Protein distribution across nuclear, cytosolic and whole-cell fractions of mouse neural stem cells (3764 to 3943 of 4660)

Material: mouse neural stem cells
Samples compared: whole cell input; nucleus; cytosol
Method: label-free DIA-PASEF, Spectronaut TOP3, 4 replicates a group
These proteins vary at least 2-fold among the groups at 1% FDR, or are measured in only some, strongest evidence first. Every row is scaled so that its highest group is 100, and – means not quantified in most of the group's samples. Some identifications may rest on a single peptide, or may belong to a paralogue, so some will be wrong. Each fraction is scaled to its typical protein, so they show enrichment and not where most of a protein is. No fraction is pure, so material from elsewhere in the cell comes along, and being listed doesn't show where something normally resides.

symbol	whole cell input	nucleus	cytosol
Trip10	72	46	100
Cep70	46	39	100
Zscan20	33	100	66
Runx1t1	37	100	67
Lcp1	73	33	100
Adat1	43	–	100
Cct6a	38	100	41
Svbp	29	–	100
Pex5	87	49	100
Alms1	69	37	100
Fermt3	80	100	36
Rbis	70	43	100
Wdr44	73	32	100
Ddx19a	84	49	100
Wdr83	43	100	46
Ppil2	60	100	38
Sall3	36	100	–
Tgfbrap1	67	35	100
Prkd2	87	46	100
Osbp	85	44	100
Atp1b1	51	100	34
Ncdn	56	38	100
Rnasel	39	100	45
Tysnd1	67	100	38
Slc25a17	96	100	45
Cdc26	31	39	100
Stx5	100	96	42
Palm	71	100	44
Elmod2	100	83	37
Gpat4	94	100	44
Kbtbd11	67	46	100
Ftl1	95	45	100
Dynll1	45	100	61
Foxc1	30	100	–
Rab3gap1	100	43	86
Cmip	100	44	82
Msra	68	42	100
Hdgfl2	46	100	85
Dmrta2	100	64	33
Golm2	97	100	43
Apool	81	100	36
Wdr11	77	48	100
Naga	60	100	45
Tmem167a	100	89	38
Scrt1	36	100	–
Ankle1	69	100	26
Skic8	45	100	70
Smdt1	50	100	34
Rab12	83	100	45
Prex1	67	45	100
Pter	46	–	100
Wasf1	80	50	100
Mon1b	80	38	100
Znf423	36	100	41
Lrig1	70	100	35
Atg12	62	40	100
Pcdhga4	74	100	42
Letmd1	61	100	38
Synrg	100	36	76
mt-Co3	100	36	61
Dcakd	100	97	39
Gcc2	100	41	76
Mbd4	35	100	48
Ttll1	71	43	100
Smg5	100	40	93
Ruvbl2	45	100	71
Col6A3_WT	41	100	30
Chmp2b	100	47	38
Clstn1	81	42	100
Ggct	45	42	100
Tbc1d12	50	100	40
Lrch3	77	43	100
Polr2d	37	100	59
N4bp2l2	46	100	43
Cdkn2aip	76	40	100
Vipas39	100	41	72
Tmem205	45	100	–
Haus7	94	49	100
Camlg	100	77	31
Usf1	76	100	42
Ciao2a	61	40	100
Gapdhs	37	–	100
Cry2	59	43	100
Ascc2	83	46	100
Derl1	75	100	37
Znf771	43	100	52
Pgs1	87	100	33
Erh	43	100	44
Traf3	56	43	100
Yes1	79	100	42
Gpatch2	65	41	100
Lrp6	62	100	42
Sh3gl2	81	30	100
Arhgdib	84	40	100
Sox11	58	100	40
Slc25a46	67	100	41
Sec24a	84	49	100
Pelo	58	45	100
Chlsn	51	50	100
Stk4	76	43	100
Pwp1	59	40	100
Alg9	70	100	44
Bcap31	92	100	36
Tet3	55	100	48
Ano6	92	100	43
Ston1	86	38	100
Cwf19l1	55	47	100
Adgrb1	89	100	31
Add3	53	100	45
Itsn2	48	100	39
Lama1	60	100	42
Agpat1	100	94	30
Meis2	48	100	46
Cstb	37	–	100
Prorp	60	100	41
Ergic3	100	91	41
Zbtb48	32	62	100
F11	34	100	–
Cpd	84	100	40
Vmp1	76	100	30
Naa25	65	49	100
Eif2ak2	55	41	100
Afdn	61	40	100
Slc35e2a	100	34	51
Arhgap11a	56	100	37
Ski	38	100	–
Ccdc186	100	40	100
Gstcd	46	–	100
Cdr2l	86	41	100
Dhcr24	100	85	37
Ift25	71	41	100
D17h6s53e	58	100	46
Sirt7	50	100	42
Cdkal1	73	100	40
Uqcrq	68	100	32
Carmil1	75	100	40
Phldb2	60	100	45
Txnip	82	100	48
Mpzl1	67	100	39
Farsb	56	40	100
Dennd2b	37	100	59
Snapin	94	48	100
Tjap1	81	45	100
Tub	49	100	30
Anks1a	100	44	75
Adam17	90	100	37
Smyd3	54	41	100
Msantd2	49	100	48
Scfd2	100	92	42
Keap1	58	44	100
Pdk1	74	49	100
Ddx54	62	100	36
Itgav	88	100	42
Nucks1	36	72	100
Ptk7	78	100	45
Spty2d1	44	100	45
Timm8a1	32	100	44
Mapre2	85	43	100
Zmat5	42	100	41
Ddx52	51	100	40
Rbm27	54	100	46
Stom	47	100	28
Def8	69	29	100
Dtd1	48	46	100
Eng	62	100	35
Pip5k1a	77	100	42
Pxdn	67	100	45
Mllt10	42	100	33
Taf5l	48	100	47
Lrrfip1	74	45	100
Vwa1	40	100	–
Pmf1	49	100	46
Nvl	76	100	39
Mybl1	29	100	47
Slc38a7	63	39	100
Tyw1	91	100	33
Eml1	58	31	100
Ikbkb	75	35	100
Plekhf2	58	38	100
Ireb2	69	35	100